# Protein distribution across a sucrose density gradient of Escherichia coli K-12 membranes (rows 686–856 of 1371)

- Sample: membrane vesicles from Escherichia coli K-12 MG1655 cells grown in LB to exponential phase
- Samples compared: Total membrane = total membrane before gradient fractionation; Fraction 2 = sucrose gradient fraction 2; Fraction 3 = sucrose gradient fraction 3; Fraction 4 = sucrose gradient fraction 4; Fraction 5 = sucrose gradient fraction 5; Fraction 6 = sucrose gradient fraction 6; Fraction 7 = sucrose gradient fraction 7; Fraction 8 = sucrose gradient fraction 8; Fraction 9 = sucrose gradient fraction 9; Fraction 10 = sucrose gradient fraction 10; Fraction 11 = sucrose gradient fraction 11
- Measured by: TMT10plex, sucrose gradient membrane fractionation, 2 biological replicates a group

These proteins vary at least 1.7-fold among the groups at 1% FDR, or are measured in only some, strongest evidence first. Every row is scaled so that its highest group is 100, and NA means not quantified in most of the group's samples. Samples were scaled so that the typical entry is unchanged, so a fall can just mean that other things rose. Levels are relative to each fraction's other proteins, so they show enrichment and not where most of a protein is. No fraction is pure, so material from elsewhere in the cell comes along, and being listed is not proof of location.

| symbol | Total membrane | Fraction 2 | Fraction 3 | Fraction 4 | Fraction 5 | Fraction 6 | Fraction 7 | Fraction 8 | Fraction 9 | Fraction 10 | Fraction 11 |
| --- | --- | --- | --- | --- | --- | --- | --- | --- | --- | --- | --- |
| elaB | 89 | 35 | 35 | 100 | 89 | 50 | 45 | 31 | 25 | 44 | 48 |
| rsxE | 58 | 59 | 83 | 100 | 79 | 65 | 58 | 38 | 36 | 44 | 42 |
| opgE | 64 | 60 | 91 | 100 | 86 | 65 | 58 | 43 | 39 | 45 | 43 |
| yghB | 62 | 58 | 71 | 100 | 84 | 66 | 54 | 35 | 29 | 38 | 39 |
| yfbV | 66 | 41 | 56 | 87 | 100 | 83 | 59 | 28 | 28 | 37 | 40 |
| atpE | 76 | 44 | 79 | 100 | 84 | 64 | 47 | 24 | 21 | 32 | 35 |
| ygcG | 53 | 57 | 90 | 100 | 87 | 61 | 46 | 31 | 31 | 45 | 37 |
| pta | 64 | 49 | 42 | 44 | 47 | 56 | 74 | 100 | 96 | 80 | 64 |
| glpF | 47 | 64 | 82 | 100 | 69 | 52 | 43 | 37 | 24 | 29 | 36 |
| kgtP | 54 | 75 | 93 | 100 | 83 | 67 | 53 | 42 | 45 | 53 | 53 |
| ccmC | 54 | 66 | 92 | 100 | 78 | 61 | 52 | 44 | 41 | 52 | 69 |
| rpsN | 69 | 81 | 47 | 47 | 49 | 50 | 59 | 71 | 89 | 100 | 99 |
| bcsG | 63 | 59 | 91 | 100 | 81 | 70 | 62 | 43 | 38 | 46 | 42 |
| rpmA | 78 | 55 | 43 | 62 | 71 | 76 | 81 | 100 | 94 | 96 | 91 |
| serB | 72 | 46 | 40 | 49 | 56 | 64 | 81 | 99 | 100 | 78 | 65 |
| hns | 55 | 100 | 64 | 45 | 39 | 42 | 40 | 43 | 45 | 52 | 88 |
| ccmE | 59 | 65 | 88 | 100 | 79 | 62 | 56 | 41 | 37 | 42 | 44 |
| sdhC | 51 | 85 | 95 | 100 | 87 | 73 | 51 | 38 | 44 | 45 | 67 |
| mltG | 55 | 66 | 84 | 100 | 79 | 64 | 57 | 41 | 35 | 42 | 42 |
| fruB | 64 | 76 | 97 | 100 | 76 | 58 | 51 | 45 | 40 | 48 | 56 |
| putP | 50 | 78 | 100 | 94 | 70 | 60 | 56 | 48 | 43 | 50 | 48 |
| upp | 62 | 37 | 35 | 42 | 48 | 56 | 68 | 100 | 89 | 74 | 65 |
| cpxA | 54 | 64 | 89 | 100 | 82 | 62 | 49 | 36 | 49 | 43 | 42 |
| pgm | 67 | 48 | 44 | 39 | 48 | 55 | 70 | 98 | 100 | 80 | 74 |
| htrL | 59 | 56 | 77 | 100 | 86 | 71 | 59 | 41 | 37 | 48 | 47 |
| gsk | 62 | 51 | 44 | 54 | 57 | 62 | 74 | 100 | 100 | 87 | 83 |
| prkB | 56 | 32 | 47 | 42 | 44 | 44 | 62 | 100 | 95 | 79 | 76 |
| perM | 53 | 71 | 92 | 100 | 79 | 60 | 49 | 38 | 32 | 47 | 42 |
| dtpA | 47 | 68 | 95 | 100 | 76 | 61 | 51 | 45 | 41 | 51 | 48 |
| folC | 64 | 48 | 45 | 47 | 51 | 60 | 77 | 100 | 95 | 75 | 59 |
| hslU | 67 | 50 | 46 | 52 | 56 | 62 | 79 | 100 | 99 | 83 | 86 |
| clcA | 56 | 56 | 85 | 100 | 85 | 66 | 54 | 37 | 34 | 42 | 42 |
| rpsI | 57 | 100 | 47 | 43 | 48 | 51 | 57 | 67 | 70 | 71 | 83 |
| deoA | 74 | 51 | 40 | 45 | 49 | 56 | 76 | 100 | 96 | 69 | 61 |
| tehB | 58 | 37 | 32 | 41 | 45 | 55 | 68 | 88 | 87 | 75 | 100 |
| degS | 59 | 54 | 85 | 100 | 82 | 65 | 56 | 41 | 36 | 50 | 57 |
| moaC | 47 | 100 | 49 | 31 | 36 | 41 | 44 | 53 | 50 | 57 | 54 |
| mnmE | 67 | 44 | 39 | 39 | 43 | 54 | 76 | 100 | 100 | 78 | 71 |
| ydhJ | 62 | 52 | 83 | 100 | 83 | 73 | 62 | 43 | 39 | 47 | 53 |
| lolE | 58 | 65 | 89 | 100 | 81 | 69 | 57 | 39 | 39 | 52 | 49 |
| yciB | 54 | 72 | 83 | 100 | 93 | 76 | 61 | 38 | 39 | 54 | 53 |
| qmcA | 62 | 56 | 86 | 100 | 89 | 71 | 58 | 41 | 38 | 45 | 45 |
| cbpA | 60 | 100 | 47 | 40 | 44 | 50 | 58 | 68 | 69 | 70 | 84 |
| dacA | 60 | 77 | 100 | 99 | 79 | 62 | 56 | 44 | 41 | 48 | 44 |
| yggE | 81 | 39 | 21 | 64 | 100 | 98 | 74 | 63 | 66 | 74 | 57 |
| metQ | 82 | 82 | 100 | 99 | 97 | 86 | 69 | 50 | 41 | 46 | 48 |
| preA | 64 | 55 | 38 | 49 | 48 | 55 | 73 | 99 | 100 | 80 | 77 |
| purN | 75 | 45 | 38 | 55 | 61 | 74 | 84 | 100 | 99 | 75 | 70 |
| gsiD | 57 | 61 | 82 | 100 | 83 | 62 | 55 | 38 | 34 | 52 | 45 |
| kup | 59 | 58 | 81 | 100 | 81 | 64 | 50 | 39 | 35 | 50 | 49 |
| kdgK | 63 | 50 | 44 | 51 | 52 | 62 | 74 | 96 | 100 | 82 | 76 |
| napC | 45 | 71 | 81 | 100 | 76 | 59 | 45 | 32 | 28 | 36 | 33 |
| znuC | 49 | 54 | 73 | 100 | 79 | 65 | 54 | 35 | 42 | 44 | 48 |
| yfeX | 71 | 53 | 39 | 43 | 48 | 56 | 77 | 100 | 99 | 80 | 79 |
| dgcQ | 56 | 60 | 82 | 100 | 82 | 68 | 52 | 39 | 39 | 47 | 45 |
| uvrC | 44 | 100 | 47 | 34 | 33 | 36 | 41 | 51 | 54 | 54 | 71 |
| ugpC | 61 | 72 | 94 | 100 | 84 | 67 | 58 | 41 | 36 | 48 | 52 |
| flgI | 60 | 52 | 34 | 49 | 66 | 69 | 74 | 84 | 100 | 98 | 99 |
| holB | 64 | 50 | 30 | 41 | 47 | 55 | 72 | 100 | 100 | 79 | 71 |
| tnaB | 51 | 66 | 88 | 100 | 79 | 56 | 51 | 37 | 29 | 37 | 37 |
| ybhL | 53 | 73 | 100 | 96 | 91 | 61 | 52 | 38 | 37 | 50 | 51 |
| ygiM | 68 | 56 | 81 | 100 | 94 | 75 | 66 | 45 | 39 | 66 | 45 |
| acrD | 61 | 59 | 86 | 100 | 86 | 72 | 58 | 41 | 38 | 44 | 50 |
| gutM | 100 | 46 | 34 | 68 | 79 | 51 | 51 | 51 | 31 | 39 | 58 |
| cydD | 53 | 62 | 86 | 100 | 80 | 60 | 48 | 34 | 31 | 44 | 43 |
| glrK | 58 | 59 | 86 | 100 | 84 | 64 | 51 | 40 | 35 | 43 | 48 |
| ilvA | 60 | 52 | 44 | 44 | 45 | 51 | 69 | 98 | 100 | 83 | 63 |
| ansP | 49 | 70 | 97 | 100 | 81 | 62 | 49 | 35 | 35 | 43 | 38 |
| prc | 61 | 56 | 39 | 46 | 49 | 59 | 76 | 95 | 100 | 95 | 74 |
| fre | 56 | 38 | 28 | 39 | 40 | 46 | 58 | 100 | 72 | 63 | 96 |
| ycaP | 53 | 54 | 84 | 100 | 84 | 65 | 56 | 43 | 39 | 45 | 39 |
| ydjF | 65 | 63 | 39 | 45 | 54 | 59 | 72 | 95 | 100 | 86 | 78 |
| yeeR | 57 | 59 | 92 | 100 | 84 | 75 | 54 | 35 | 37 | 46 | 38 |
| rfbB | 65 | 46 | 44 | 42 | 47 | 53 | 71 | 99 | 100 | 87 | 80 |
| mdh | 64 | 45 | 40 | 43 | 44 | 50 | 73 | 100 | 92 | 67 | 63 |
| gstB | 100 | 37 | 19 | 36 | 42 | 43 | 79 | 78 | 76 | 66 | 47 |
| atpF | 81 | 46 | 61 | 90 | 100 | 83 | 62 | 40 | 34 | 51 | 50 |
| apbE | 67 | 100 | 88 | 93 | 88 | 79 | 65 | 45 | 41 | 55 | 54 |
| cysZ | 52 | 50 | 81 | 100 | 81 | 61 | 48 | 33 | 29 | 37 | 38 |
| pgk | 68 | 53 | 50 | 52 | 56 | 63 | 74 | 86 | 94 | 95 | 100 |
| srmB | 51 | 100 | 50 | 38 | 39 | 42 | 57 | 76 | 84 | 77 | 70 |
| nadE | 67 | 49 | 36 | 49 | 54 | 63 | 70 | 93 | 100 | 89 | 78 |
| cysS | 66 | 49 | 45 | 51 | 58 | 65 | 76 | 98 | 100 | 83 | 88 |
| yjjI | 63 | 50 | 39 | 48 | 53 | 62 | 73 | 100 | 95 | 75 | 74 |
| hldE | 67 | 48 | 45 | 51 | 50 | 57 | 77 | 99 | 100 | 79 | 64 |
| artM | 64 | 60 | 93 | 100 | 91 | 79 | 63 | 45 | 38 | 59 | 48 |
| lpxB | 59 | 91 | 100 | 86 | 71 | 61 | 53 | 45 | 46 | 54 | 55 |
| yoaE | 49 | 62 | 85 | 100 | 80 | 58 | 46 | 36 | 38 | 44 | 47 |
| waaF | 63 | 96 | 100 | 98 | 80 | 62 | 53 | 46 | 49 | 56 | 60 |
| puuP | 55 | 53 | 92 | 100 | 83 | 63 | 48 | 30 | 31 | 46 | 43 |
| TYPA | 71 | 52 | 44 | 50 | 52 | 61 | 77 | 100 | 90 | 72 | 68 |
| sodB | 73 | 40 | 31 | 48 | 52 | 54 | 61 | 77 | 80 | 84 | 100 |
| gyrA | 50 | 100 | 63 | 45 | 41 | 46 | 52 | 56 | 56 | 54 | 58 |
| wecG | 56 | 58 | 87 | 100 | 84 | 65 | 50 | 37 | 37 | 46 | 44 |
| yajQ | 56 | 50 | 36 | 36 | 41 | 51 | 57 | 66 | 80 | 84 | 100 |
| yiaF | 81 | 41 | 76 | 99 | 100 | 79 | 64 | 43 | 36 | 41 | 41 |
| msrQ | 56 | 73 | 88 | 100 | 92 | 85 | 56 | 39 | 38 | 65 | 54 |
| aroF | 73 | 44 | 33 | 45 | 49 | 59 | 75 | 97 | 100 | 78 | 61 |
| hemL | 68 | 40 | 41 | 44 | 50 | 60 | 79 | 100 | 97 | 72 | 60 |
| aroB | 70 | 53 | 37 | 50 | 52 | 66 | 82 | 98 | 100 | 80 | 78 |
| potB | 69 | 57 | 90 | 100 | 87 | 71 | 63 | 46 | 40 | 46 | 48 |
| yhiI | 74 | 55 | 73 | 100 | 100 | 81 | 69 | 45 | 39 | 51 | 54 |
| ygjR | 62 | 49 | 39 | 45 | 49 | 60 | 74 | 100 | 98 | 81 | 91 |
| lapB | 70 | 57 | 84 | 100 | 98 | 77 | 61 | 46 | 44 | 52 | 52 |
| waaS | 72 | 52 | 72 | 100 | 98 | 84 | 69 | 55 | 46 | 56 | 57 |
| sapF | 68 | 59 | 82 | 100 | 87 | 70 | 58 | 45 | 39 | 53 | 49 |
| der | 62 | 64 | 47 | 50 | 48 | 54 | 73 | 96 | 100 | 77 | 71 |
| emrD | 58 | 70 | 77 | 100 | 82 | 71 | 48 | 37 | 37 | 50 | 53 |
| fxsA | 61 | 60 | 82 | 91 | 100 | 77 | 54 | 38 | 38 | 50 | 54 |
| tsf | 79 | 52 | 44 | 53 | 63 | 73 | 86 | 100 | 89 | 86 | 84 |
| plsX | 56 | 66 | 98 | 100 | 82 | 59 | 50 | 40 | 38 | 48 | 50 |
| metG | 62 | 55 | 47 | 47 | 49 | 55 | 77 | 100 | 94 | 74 | 65 |
| betT | 56 | 64 | 95 | 100 | 78 | 64 | 51 | 36 | 35 | 49 | 44 |
| dgcN | 58 | 62 | 94 | 100 | 83 | 67 | 55 | 44 | 43 | 52 | 48 |
| dgt | 35 | 65 | 31 | 31 | 30 | 25 | 33 | 39 | 51 | 59 | 100 |
| kdpB | 59 | 62 | 100 | 100 | 83 | 72 | 58 | 43 | 44 | 52 | 47 |
| chbC | 57 | 68 | 97 | 100 | 84 | 67 | 58 | 41 | 39 | 43 | 53 |
| dacC | 68 | 55 | 83 | 100 | 83 | 67 | 62 | 46 | 41 | 48 | 44 |
| ybiO | 59 | 79 | 100 | 98 | 84 | 68 | 56 | 45 | 44 | 54 | 52 |
| mrcA | 61 | 54 | 84 | 100 | 81 | 73 | 61 | 49 | 43 | 53 | 49 |
| dnaB | 61 | 50 | 46 | 48 | 51 | 56 | 71 | 98 | 100 | 75 | 70 |
| srkA | 71 | 46 | 40 | 45 | 54 | 61 | 78 | 100 | 99 | 68 | 69 |
| ribA | 79 | 49 | 40 | 55 | 59 | 62 | 76 | 100 | 88 | 70 | 69 |
| metK | 59 | 80 | 52 | 41 | 38 | 45 | 63 | 100 | 96 | 75 | 70 |
| asmA | 59 | 58 | 85 | 100 | 83 | 68 | 59 | 44 | 41 | 48 | 48 |
| glpK | 59 | 54 | 45 | 43 | 42 | 48 | 68 | 100 | 97 | 72 | 63 |
| alaA | 63 | 58 | 44 | 49 | 49 | 56 | 74 | 100 | 96 | 73 | 68 |
| yggN | 65 | 31 | 31 | 41 | 46 | 51 | 68 | 84 | 100 | 83 | 82 |
| rimO | 62 | 52 | 44 | 46 | 48 | 55 | 70 | 100 | 93 | 80 | 83 |
| dnaN | 75 | 59 | 43 | 53 | 55 | 66 | 83 | 100 | 96 | 80 | 77 |
| sapB | 47 | 56 | 81 | 100 | 80 | 71 | 55 | 27 | 31 | 42 | 48 |
| fbaA | 80 | 51 | 44 | 53 | 60 | 69 | 89 | 100 | 88 | 73 | 68 |
| zapD | 68 | 56 | 43 | 49 | 50 | 61 | 73 | 89 | 100 | 68 | 61 |
| selD | 65 | 49 | 38 | 40 | 45 | 51 | 68 | 100 | 99 | 73 | 87 |
| exuR | 73 | 41 | 29 | 42 | 54 | 65 | 84 | 100 | 94 | 71 | 72 |
| modB | 69 | 72 | 88 | 100 | 93 | 80 | 62 | 48 | 39 | 45 | 53 |
| uvrB | 65 | 53 | 44 | 50 | 53 | 64 | 74 | 94 | 100 | 89 | 80 |
| ydfG | 67 | 45 | 42 | 45 | 47 | 58 | 76 | 99 | 100 | 76 | 76 |
| gcd | 52 | 57 | 81 | 100 | 76 | 64 | 55 | 43 | 36 | 43 | 42 |
| arcB | 60 | 56 | 81 | 100 | 88 | 70 | 58 | 49 | 46 | 53 | 51 |
| tyrB | 70 | 50 | 44 | 54 | 58 | 64 | 82 | 95 | 100 | 84 | 76 |
| ybjQ | 83 | 68 | 75 | 100 | 85 | 68 | 67 | 58 | 41 | 38 | 51 |
| glyS | 68 | 57 | 49 | 48 | 50 | 58 | 77 | 100 | 95 | 75 | 65 |
| glpB | 60 | 49 | 43 | 48 | 49 | 56 | 73 | 100 | 94 | 77 | 64 |
| metL | 60 | 56 | 45 | 49 | 50 | 58 | 74 | 100 | 97 | 75 | 69 |
| preT | 60 | 49 | 39 | 49 | 48 | 56 | 70 | 100 | 88 | 75 | 85 |
| torS | 49 | 38 | 100 | 74 | 60 | 52 | 41 | 34 | 22 | 37 | 36 |
| ccmH | 64 | 65 | 89 | 100 | 95 | 79 | 64 | 48 | 43 | 52 | 54 |
| treB | 56 | 54 | 86 | 100 | 81 | 67 | 54 | 43 | 39 | 48 | 46 |
| eptB | 59 | 64 | 88 | 100 | 81 | 68 | 60 | 50 | 42 | 49 | 46 |
| nadR | 48 | 100 | 68 | 49 | 44 | 40 | 35 | 34 | 33 | 40 | 45 |
| mfd | 62 | 61 | 48 | 50 | 51 | 59 | 77 | 100 | 98 | 75 | 68 |
| dgcT | 64 | 70 | 98 | 100 | 90 | 74 | 57 | 50 | 35 | 56 | 65 |
| pssA | 60 | 100 | 87 | 98 | 81 | 65 | 52 | 42 | 45 | 58 | 59 |
| pdeA | 56 | 56 | 80 | 100 | 85 | 66 | 53 | 36 | 35 | 45 | 43 |
| pepN | 60 | 44 | 38 | 43 | 46 | 55 | 68 | 85 | 87 | 82 | 100 |
| dhaM | 73 | 47 | 44 | 47 | 52 | 60 | 76 | 100 | 95 | 83 | 78 |
| ucpA | 57 | 56 | 46 | 49 | 48 | 54 | 69 | 100 | 95 | 77 | 72 |
| gltX | 50 | 41 | 39 | 37 | 43 | 51 | 55 | 71 | 81 | 70 | 100 |
| uup | 67 | 57 | 50 | 55 | 58 | 67 | 81 | 100 | 96 | 79 | 67 |
| yhjD | 59 | 75 | 96 | 100 | 83 | 69 | 56 | 43 | 41 | 52 | 62 |
| ygfZ | 51 | 27 | 25 | 34 | 37 | 43 | 51 | 63 | 68 | 60 | 100 |
| clsB | 50 | 61 | 90 | 100 | 80 | 59 | 45 | 36 | 40 | 55 | 69 |
| thrA | 63 | 53 | 44 | 45 | 46 | 54 | 74 | 100 | 99 | 74 | 70 |
| putA | 61 | 59 | 45 | 49 | 49 | 56 | 71 | 100 | 98 | 79 | 67 |
| yfgG | 54 | 76 | 92 | 100 | 83 | 60 | 44 | 36 | 30 | 31 | 42 |
| hemN | 69 | 47 | 35 | 46 | 51 | 59 | 77 | 100 | 93 | 72 | 62 |
| speG | 45 | 100 | 50 | 38 | 41 | 44 | 44 | 54 | 61 | 62 | 82 |
| mepM | 55 | 48 | 78 | 100 | 85 | 66 | 51 | 35 | 36 | 44 | 43 |
| ubiJ | 59 | 65 | 46 | 45 | 47 | 54 | 70 | 86 | 86 | 77 | 100 |
| yfgM | 100 | 35 | 44 | 74 | 88 | 72 | 63 | 35 | 30 | 33 | 37 |